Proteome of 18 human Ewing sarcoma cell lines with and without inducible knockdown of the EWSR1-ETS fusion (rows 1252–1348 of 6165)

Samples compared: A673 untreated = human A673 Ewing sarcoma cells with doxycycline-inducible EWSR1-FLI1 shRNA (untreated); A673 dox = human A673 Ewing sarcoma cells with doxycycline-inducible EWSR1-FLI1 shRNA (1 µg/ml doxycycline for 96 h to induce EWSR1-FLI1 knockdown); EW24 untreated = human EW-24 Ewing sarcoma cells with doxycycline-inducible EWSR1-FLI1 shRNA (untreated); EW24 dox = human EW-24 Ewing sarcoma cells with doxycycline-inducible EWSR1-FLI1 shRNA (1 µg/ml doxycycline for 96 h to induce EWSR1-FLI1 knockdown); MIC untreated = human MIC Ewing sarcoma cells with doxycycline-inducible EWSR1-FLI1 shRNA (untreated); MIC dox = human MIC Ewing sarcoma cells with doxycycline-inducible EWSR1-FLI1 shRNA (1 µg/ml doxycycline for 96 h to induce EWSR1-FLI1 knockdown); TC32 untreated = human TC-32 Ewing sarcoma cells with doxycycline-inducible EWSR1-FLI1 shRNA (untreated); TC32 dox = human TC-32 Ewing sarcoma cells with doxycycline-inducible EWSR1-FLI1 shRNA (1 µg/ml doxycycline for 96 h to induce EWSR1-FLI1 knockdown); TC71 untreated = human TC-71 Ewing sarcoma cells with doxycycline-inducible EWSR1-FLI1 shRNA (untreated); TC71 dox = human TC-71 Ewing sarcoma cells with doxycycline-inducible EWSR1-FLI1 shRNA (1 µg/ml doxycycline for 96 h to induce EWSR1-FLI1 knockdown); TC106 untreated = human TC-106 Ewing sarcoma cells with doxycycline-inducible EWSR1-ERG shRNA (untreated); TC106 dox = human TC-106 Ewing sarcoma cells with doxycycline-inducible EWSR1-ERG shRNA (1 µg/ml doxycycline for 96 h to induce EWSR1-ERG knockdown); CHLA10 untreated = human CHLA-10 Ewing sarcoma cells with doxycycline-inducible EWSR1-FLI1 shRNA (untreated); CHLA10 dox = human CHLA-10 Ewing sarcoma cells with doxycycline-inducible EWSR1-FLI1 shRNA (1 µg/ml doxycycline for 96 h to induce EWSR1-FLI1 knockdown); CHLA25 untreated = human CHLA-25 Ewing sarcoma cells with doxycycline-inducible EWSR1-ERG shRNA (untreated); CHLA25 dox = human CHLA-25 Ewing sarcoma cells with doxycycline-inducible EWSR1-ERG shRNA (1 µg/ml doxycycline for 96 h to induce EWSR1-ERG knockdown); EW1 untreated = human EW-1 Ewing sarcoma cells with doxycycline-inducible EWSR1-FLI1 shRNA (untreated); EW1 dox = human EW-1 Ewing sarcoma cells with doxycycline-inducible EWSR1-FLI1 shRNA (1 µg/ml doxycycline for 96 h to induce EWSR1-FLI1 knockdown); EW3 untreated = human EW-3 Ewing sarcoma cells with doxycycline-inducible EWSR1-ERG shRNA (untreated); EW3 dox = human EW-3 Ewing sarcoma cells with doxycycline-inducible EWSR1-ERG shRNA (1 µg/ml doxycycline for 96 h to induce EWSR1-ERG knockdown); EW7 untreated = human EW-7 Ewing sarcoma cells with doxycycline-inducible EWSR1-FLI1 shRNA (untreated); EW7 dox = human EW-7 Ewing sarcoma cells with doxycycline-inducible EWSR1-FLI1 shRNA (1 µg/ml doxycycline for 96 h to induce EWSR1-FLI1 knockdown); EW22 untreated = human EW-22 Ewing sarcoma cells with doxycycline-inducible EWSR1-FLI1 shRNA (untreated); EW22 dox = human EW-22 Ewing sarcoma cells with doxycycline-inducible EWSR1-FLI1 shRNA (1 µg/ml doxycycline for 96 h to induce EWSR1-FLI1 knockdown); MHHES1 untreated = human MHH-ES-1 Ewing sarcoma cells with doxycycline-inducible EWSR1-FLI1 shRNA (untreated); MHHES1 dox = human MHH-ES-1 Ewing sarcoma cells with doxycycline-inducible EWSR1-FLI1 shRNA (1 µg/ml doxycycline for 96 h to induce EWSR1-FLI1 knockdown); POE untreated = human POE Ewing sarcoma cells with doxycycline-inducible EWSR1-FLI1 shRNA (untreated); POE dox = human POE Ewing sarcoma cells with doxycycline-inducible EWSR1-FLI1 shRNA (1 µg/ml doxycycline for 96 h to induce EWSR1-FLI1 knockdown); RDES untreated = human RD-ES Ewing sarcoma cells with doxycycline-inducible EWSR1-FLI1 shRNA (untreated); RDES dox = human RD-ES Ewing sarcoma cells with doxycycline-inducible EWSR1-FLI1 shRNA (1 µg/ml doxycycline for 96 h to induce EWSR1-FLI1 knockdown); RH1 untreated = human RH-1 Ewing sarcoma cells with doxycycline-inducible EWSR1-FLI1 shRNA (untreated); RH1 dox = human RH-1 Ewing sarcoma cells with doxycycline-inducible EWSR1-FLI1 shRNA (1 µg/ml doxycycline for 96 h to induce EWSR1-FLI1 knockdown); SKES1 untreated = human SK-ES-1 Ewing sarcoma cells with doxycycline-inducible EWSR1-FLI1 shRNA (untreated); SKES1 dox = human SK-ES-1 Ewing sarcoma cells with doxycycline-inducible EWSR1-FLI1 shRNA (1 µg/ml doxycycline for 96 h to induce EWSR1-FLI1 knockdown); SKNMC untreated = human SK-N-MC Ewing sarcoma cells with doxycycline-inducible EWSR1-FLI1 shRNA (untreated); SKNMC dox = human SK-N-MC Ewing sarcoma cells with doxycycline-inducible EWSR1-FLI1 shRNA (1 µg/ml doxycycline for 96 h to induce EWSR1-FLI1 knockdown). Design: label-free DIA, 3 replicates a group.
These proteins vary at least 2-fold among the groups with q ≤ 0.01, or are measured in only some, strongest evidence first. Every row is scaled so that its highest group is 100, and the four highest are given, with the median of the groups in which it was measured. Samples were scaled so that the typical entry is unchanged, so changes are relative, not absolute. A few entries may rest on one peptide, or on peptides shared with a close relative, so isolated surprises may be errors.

• TRIP10 – Cdc42-interacting protein 4 [Q15642]; TC32 dox (100), RH1 dox (97), RH1 untreated (92), A673 dox (91), median of 32 (55)
• KIAA2013 – Uncharacterized protein KIAA2013 [Q8IYS2]; MHHES1 dox (100), MHHES1 untreated (93), RDES dox (64), A673 dox (59), median of 18 (40)
• GATAD2A – Transcriptional repressor p66-alpha [Q86YP4]; EW1 untreated (100), TC71 untreated (88), RH1 untreated (71), POE dox (70), median of 34 (32)
• UTP15 – U3 small nucleolar RNA-associated protein 15 homolog [Q8TED0]; EW1 untreated (100), EW1 dox (83), TC71 untreated (81), TC106 untreated (75), median of 36 (35)
• GTF2H4 – General transcription factor IIH subunit 4 [Q92759]; MHHES1 untreated (100), MHHES1 dox (97), EW7 dox (78), EW7 untreated (59), median of 34 (32)
• PNO1 – RNA-binding protein PNO1 [Q9NRX1]; TC71 untreated (100), EW22 untreated (74), TC71 dox (70), CHLA25 dox (66), median of 36 (45)
• CHMP7 – Charged multivesicular body protein 7 [Q8WUX9]; MIC untreated (100), CHLA10 untreated (96), EW3 untreated (95), EW3 dox (94), median of 36 (47)
• AGPAT3 – 1-acyl-sn-glycerol-3-phosphate acyltransferase gamma [Q9NRZ7]; TC32 untreated (100), CHLA10 dox (84), EW22 dox (78), CHLA10 untreated (74), median of 32 (30)
• MAP1LC3A – Microtubule-associated protein 1 light chain 3 alpha [Q9H492]; POE dox (100), POE untreated (71), RH1 dox (70), RH1 untreated (65), median of 28 (23)
• DCUN1D5 – DCN1-like protein 5 [Q9BTE7]; MHHES1 dox (100), SKNMC untreated (89), RDES dox (84), MHHES1 untreated (79), median of 36 (46)
• MYL6B – Myosin light chain 6B [P14649]; POE dox (100), EW3 dox (80), EW22 dox (77), CHLA25 untreated (76), median of 30 (37)
• ADAM9 – Disintegrin and metalloproteinase domain-containing protein 9 [Q13443]; RDES dox (100), RDES untreated (59), A673 untreated (58), MHHES1 dox (56), median of 26 (26)
• BLVRA – Biliverdin reductase A [P53004]; EW7 dox (100), EW7 untreated (87), MHHES1 dox (81), EW22 dox (73), median of 36 (37)
• CHUK – Inhibitor of nuclear factor kappa-B kinase subunit alpha [O15111]; POE untreated (100), RDES untreated (81), POE dox (79), EW3 untreated (71), median of 34 (43)
• LRRFIP1 – Leucine-rich repeat flightless-interacting protein 1 [Q32MZ4]; MHHES1 dox (100), MHHES1 untreated (84), TC32 untreated (82), MIC dox (79), median of 36 (45)
• FAH – Fumarylacetoacetase [P16930]; TC106 dox (100), TC106 untreated (96), SKNMC dox (70), TC71 dox (65), median of 16 (43)
• UBA52 – Ubiquitin-ribosomal protein eL40 fusion protein [P62987]; TC32 untreated (100), TC71 untreated (97), TC32 dox (89), POE untreated (84), median of 36 (46)
• IMPA1 – Inositol monophosphatase 1 [P29218]; TC106 dox (100), TC106 untreated (64), CHLA25 dox (63), CHLA25 untreated (62), median of 36 (22)
• CHID1 – Chitinase domain-containing protein 1 [Q9BWS9]; TC71 dox (100), EW22 dox (99), A673 dox (92), A673 untreated (86), median of 32 (40)
• UBQLN1 – Ubiquilin-1 [Q9UMX0]; CHLA10 untreated (100), CHLA10 dox (96), EW3 dox (52), EW22 untreated (48), median of 36 (26)
• PRAME – Melanoma antigen preferentially expressed in tumors [P78395]; TC106 dox (100), TC106 untreated (68), MHHES1 untreated (51), EW7 untreated (50), median of 18 (17)
• EIF1AX – Eukaryotic translation initiation factor 1A, X-chromosomal [P47813]; A673 untreated (100), CHLA10 untreated (96), TC71 untreated (90), A673 dox (85), median of 36 (48)
• TRIP13 – Pachytene checkpoint protein 2 homolog [Q15645]; EW24 untreated (100), EW24 dox (87), TC106 untreated (86), TC106 dox (75), median of 36 (29)
• HYOU1 – Hypoxia up-regulated protein 1 [Q9Y4L1]; A673 dox (100), A673 untreated (48), RDES untreated (42), SKNMC dox (38), median of 36 (18)
• MT-ND3 – NADH-ubiquinone oxidoreductase chain 3 [P03897]; CHLA10 untreated (100), CHLA10 dox (95), POE dox (89), POE untreated (87), median of 36 (49)
• FKBP15 – FK506-binding protein 15 [Q5T1M5]; EW7 dox (100), POE dox (98), POE untreated (90), EW7 untreated (84), median of 34 (51)
• DPP7 – Dipeptidyl peptidase 2 [Q9UHL4]; EW3 dox (100), TC71 dox (94), A673 dox (86), EW22 dox (78), median of 30 (42)
• VPS26C – Vacuolar protein sorting-associated protein 26C [O14972]; A673 dox (100), A673 untreated (77), TC32 untreated (52), TC32 dox (50), median of 26 (28)
• RDH10 – Retinol dehydrogenase 10 [Q8IZV5]; EW22 dox (100), MHHES1 dox (46), SKNMC untreated (32), EW22 untreated (21), median of 12 (7)
• GALM – Galactose mutarotase [Q96C23]; EW7 untreated (100), EW7 dox (82), EW3 untreated (23), TC106 dox (21), median of 28 (12)
• MARK2 – Serine/threonine-protein kinase MARK2 [Q7KZI7]; A673 dox (100), A673 untreated (98), POE dox (83), POE untreated (75), median of 32 (20)
• ZC3H7B – Zinc finger CCCH domain-containing protein 7B [Q9UGR2]; RDES dox (100), RDES untreated (80), MHHES1 dox (78), CHLA25 dox (75), median of 26 (50)
• TSPO – Translocator protein [P30536]; TC32 dox (100), CHLA25 dox (93), MHHES1 dox (89), TC32 untreated (78), median of 36 (41)
• PDS5B – Sister chromatid cohesion protein PDS5 homolog B [Q9NTI5]; RH1 untreated (100), RH1 dox (73), MIC untreated (54), MIC dox (48), median of 36 (21)
• LUZP1 – Leucine zipper protein 1 [Q86V48]; EW22 dox (100), EW22 untreated (77), MHHES1 dox (75), POE dox (59), median of 30 (32)
• MSMO1 – Methylsterol monooxygenase 1 [Q15800]; RDES dox (100), TC32 untreated (99), TC32 dox (84), TC71 untreated (75), median of 36 (24)
• ITSN1 – Intersectin-1 [Q15811]; MHHES1 dox (100), EW22 dox (100), CHLA25 dox (82), CHLA10 dox (80), median of 34 (46)
• INTS9 – Integrator complex subunit 9 [Q9NV88]; CHLA10 dox (100), EW24 dox (99), CHLA10 untreated (93), EW24 untreated (71), median of 36 (22)
• PHF3 – PHD finger protein 3 [Q92576]; TC71 untreated (100), MIC untreated (98), MIC dox (86), RH1 untreated (75), median of 28 (32)
• PWP1 – Periodic tryptophan protein 1 homolog [Q13610]; RDES dox (100), EW24 untreated (94), RDES untreated (90), EW24 dox (87), median of 36 (51)
• TIMMDC1 – Complex I assembly factor TIMMDC1, mitochondrial [Q9NPL8]; SKNMC untreated (100), SKNMC dox (98), TC71 untreated (55), RH1 dox (54), median of 36 (27)
• WAC – WW domain-containing adapter protein with coiled-coil [Q9BTA9]; EW24 untreated (100), EW7 untreated (97), EW7 dox (87), EW24 dox (87), median of 34 (19)
• NSD3 – Histone-lysine N-methyltransferase NSD3 [Q9BZ95]; TC32 dox (100), MHHES1 untreated (74), CHLA10 untreated (68), MHHES1 dox (67), median of 34 (31)
• AASS – Alpha-aminoadipic semialdehyde synthase, mitochondrial [Q9UDR5]; CHLA10 dox (100), CHLA10 untreated (93), EW22 dox (76), EW22 untreated (68), median of 34 (21)
• SNTB2 – Beta-2-syntrophin [Q13425]; EW22 dox (100), CHLA10 dox (48), RDES dox (48), EW3 dox (44), median of 22 (26)
• IGF2BP3 – Insulin-like growth factor 2 mRNA-binding protein 3 [O00425]; SKNMC untreated (100), SKNMC dox (98), SKES1 dox (81), EW22 dox (75), median of 36 (42)
• PARVA – Alpha-parvin [Q9NVD7]; A673 dox (100), RDES dox (78), RDES untreated (66), POE dox (58), median of 34 (28)
• RNF214 – RING finger protein 214 [Q8ND24]; MHHES1 dox (100), A673 dox (93), SKNMC untreated (87), SKNMC dox (84), median of 34 (19)
• TRIM24 – Transcription intermediary factor 1-alpha [O15164]; CHLA10 dox (100), CHLA10 untreated (84), SKNMC dox (61), RH1 untreated (60), median of 28 (40)
• BCAT1 – Branched-chain-amino-acid aminotransferase, cytosolic [P54687]; RDES dox (100), RDES untreated (89), TC106 dox (87), TC71 untreated (70), median of 34 (39)
• PALS2 – Protein PALS2 [Q9NZW5]; EW24 untreated (100), CHLA10 untreated (95), CHLA10 dox (89), EW24 dox (85), median of 36 (36)
• ALG2 – Alpha-1,3/1,6-mannosyltransferase ALG2 [Q9H553]; POE untreated (100), POE dox (89), RDES dox (51), A673 dox (43), median of 36 (33)
• AARSD1 – Alanyl-tRNA editing protein Aarsd1 [Q9BTE6]; TC106 dox (100), TC106 untreated (76), EW24 untreated (74), EW24 dox (74), median of 36 (27)
• FKBP4 – Peptidyl-prolyl cis-trans isomerase FKBP4 [Q02790]; MIC dox (100), MIC untreated (97), RH1 untreated (80), TC106 untreated (80), median of 36 (37)
• CLUH – Clustered mitochondria protein homolog [O75153]; EW1 untreated (100), EW1 dox (69), MHHES1 untreated (64), TC71 untreated (54), median of 36 (26)
• SLC5A6 – Sodium-dependent multivitamin transporter [Q9Y289]; RDES untreated (100), A673 untreated (88), SKES1 untreated (59), EW1 untreated (53), median of 34 (26)
• RELCH – RAB11-binding protein RELCH [Q9P260]; EW24 untreated (100), EW24 dox (96), MHHES1 dox (57), EW3 dox (52), median of 30 (34)
• CDK5 – Cyclin-dependent kinase 5 [Q00535]; CHLA10 dox (100), CHLA10 untreated (93), EW22 dox (57), EW22 untreated (53), median of 36 (33)
• RNF114 – E3 ubiquitin-protein ligase RNF114 [Q9Y508]; TC106 dox (100), TC106 untreated (90), MIC untreated (58), MIC dox (53), median of 36 (25)
• NUCB1 – Nucleobindin-1 [Q02818]; EW22 dox (100), EW3 dox (96), CHLA10 dox (93), MHHES1 dox (89), median of 36 (54)
• P3H3 – Prolyl 3-hydroxylase 3 [Q8IVL6]; POE untreated (100), POE dox (83), TC106 dox (66), TC106 untreated (52), median of 14 (32)
• PPP2R1B – Serine/threonine-protein phosphatase 2A 65 kDa regulatory subunit A beta isoform [P30154]; POE untreated (100), POE dox (98), RH1 untreated (97), RH1 dox (82), median of 36 (36)
• ARPC1B – Actin-related protein 2/3 complex subunit 1B [O15143]; TC71 dox (100), RDES dox (98), TC32 dox (93), TC32 untreated (84), median of 36 (43)
• PTPN1 – Tyrosine-protein phosphatase non-receptor type 1 [P18031]; EW7 dox (100), EW7 untreated (65), RDES dox (44), TC106 dox (37), median of 36 (20)
• PDYN – Proenkephalin-B [P01213]; EW22 dox (100), EW22 untreated (92), SKES1 dox (52), EW24 dox (47), median of 36 (26)
• WDR75 – WD repeat-containing protein 75 [Q8IWA0]; TC71 untreated (100), RH1 untreated (82), RH1 dox (81), EW1 untreated (77), median of 34 (30)
• LYRM7 – Complex III assembly factor LYRM7 [Q5U5X0]; TC106 untreated (100), TC106 dox (86), CHLA25 untreated (54), CHLA25 dox (52), median of 36 (24)
• KDELR1 – ER lumen protein-retaining receptor 1 [P24390]; RDES dox (100), EW1 dox (75), A673 dox (74), RDES untreated (69), median of 34 (35)
• LARP4B – La-related protein 4B [Q92615]; TC106 untreated (100), EW7 untreated (84), CHLA25 untreated (80), EW7 dox (80), median of 36 (42)
• GPX7 – Glutathione peroxidase 7 [Q96SL4]; EW22 dox (100), TC71 dox (95), EW22 untreated (76), TC71 untreated (67), median of 24 (20)
• PARD6B – Partitioning defective 6 homolog beta [Q9BYG5]; EW7 untreated (100), EW7 dox (98), EW1 untreated (81), TC106 untreated (53), median of 20 (34)
• ISG20L2 – Interferon-stimulated 20 kDa exonuclease-like 2 [Q9H9L3]; EW7 dox (100), EW7 untreated (37), EW22 untreated (4), MHHES1 untreated (4), median of 8 (3)
• TUT7 – Terminal uridylyltransferase 7 [Q5VYS8]; SKES1 dox (100), SKES1 untreated (81), MHHES1 dox (4), RDES dox (3), median of 36 (1)
• EMC10 – ER membrane protein complex subunit 10 [Q5UCC4]; TC71 dox (100), A673 dox (94), EW7 dox (78), A673 untreated (75), median of 32 (54)
• MAP7D1 – MAP7 domain-containing protein 1 [Q3KQU3]; A673 dox (100), EW22 dox (97), EW22 untreated (92), MHHES1 dox (76), median of 36 (35)
• FLOT1 – Flotillin-1 [O75955]; TC32 dox (100), POE untreated (99), MIC dox (95), POE dox (93), median of 36 (37)
• NFYB – Nuclear transcription factor Y subunit beta [P25208]; TC106 dox (100), CHLA25 untreated (75), CHLA10 dox (66), MIC dox (63), median of 34 (40)
• ORC4 – Origin recognition complex subunit 4 [O43929]; MIC untreated (100), MIC dox (96), RH1 dox (94), RH1 untreated (86), median of 34 (58)
• IFT27 – Intraflagellar transport protein 27 homolog [Q9BW83]; CHLA25 untreated (100), MIC untreated (90), CHLA10 dox (88), CHLA10 untreated (80), median of 34 (53)
• ATP2B3 – Plasma membrane calcium-transporting ATPase 3 [Q16720]; CHLA10 dox (100), EW24 dox (79), MHHES1 dox (73), A673 dox (73), median of 36 (30)
• SPRYD4 – SPRY domain-containing protein 4 [Q8WW59]; EW7 dox (100), EW7 untreated (68), POE dox (58), POE untreated (52), median of 30 (29)
• GNPNAT1 – Glucosamine 6-phosphate N-acetyltransferase [Q96EK6]; EW1 untreated (100), EW1 dox (93), A673 dox (89), A673 untreated (89), median of 36 (56)
• MEX3A – RNA-binding protein MEX3A [A1L020]; CHLA10 dox (100), POE dox (91), CHLA10 untreated (87), POE untreated (83), median of 36 (32)
• ERMP1 – Endoplasmic reticulum metallopeptidase 1 [Q7Z2K6]; EW1 dox (100), RDES dox (74), A673 dox (74), EW24 untreated (72), median of 26 (36)
• IGSF3 – Immunoglobulin superfamily member 3 [O75054]; TC106 dox (100), MIC dox (100), EW24 dox (96), CHLA10 dox (93), median of 28 (39)
• SH3BGRL – Adapter SH3BGRL [O75368]; TC106 dox (100), SKNMC untreated (96), SKNMC dox (84), TC106 untreated (84), median of 32 (35)
• OTC – Ornithine transcarbamylase, mitochondrial [P00480]; A673 dox (100), A673 untreated (97), CHLA25 dox (54), CHLA25 untreated (35), median of 28 (16)
• SOAT1 – Sterol O-acyltransferase 1 [P35610]; MHHES1 dox (100), TC32 dox (99), RDES dox (92), TC32 untreated (91), median of 36 (41)
• ARIH2 – E3 ubiquitin-protein ligase ARIH2 [O95376]; MIC dox (100), MHHES1 untreated (97), SKES1 dox (97), POE untreated (91), median of 36 (58)
• HSPH1 – Heat shock protein 105 kDa [Q92598]; TC106 untreated (100), TC106 dox (97), TC71 untreated (68), SKNMC untreated (61), median of 36 (32)
• THAP11 – THAP domain-containing protein 11 [Q96EK4]; CHLA25 dox (100), CHLA25 untreated (82), EW1 untreated (52), EW1 dox (44), median of 32 (23)
• CD46 – Membrane cofactor protein [P15529]; MHHES1 dox (100), TC32 dox (83), MHHES1 untreated (74), RDES untreated (73), median of 32 (30)
• TYSND1 – Peroxisomal leader peptide-processing protease [Q2T9J0]; POE untreated (100), POE dox (84), TC71 untreated (59), EW7 untreated (54), median of 22 (38)
• MAPRE3 – Microtubule-associated protein RP/EB family member 3 [Q9UPY8]; CHLA10 untreated (100), CHLA10 dox (88), EW7 dox (35), POE untreated (31), median of 18 (23)
• EPS15 – Epidermal growth factor receptor substrate 15 [P42566]; MHHES1 dox (100), CHLA25 dox (93), EW7 dox (86), CHLA25 untreated (85), median of 36 (36)
• ASMTL – Probable bifunctional dTTP/UTP pyrophosphatase/methyltransferase protein [O95671]; MIC dox (100), MIC untreated (95), A673 dox (76), RDES dox (60), median of 34 (27)
• KMT2D – Histone-lysine N-methyltransferase 2D [O14686]; TC106 dox (100), TC106 untreated (80), SKES1 dox (67), CHLA25 dox (60), median of 18 (17)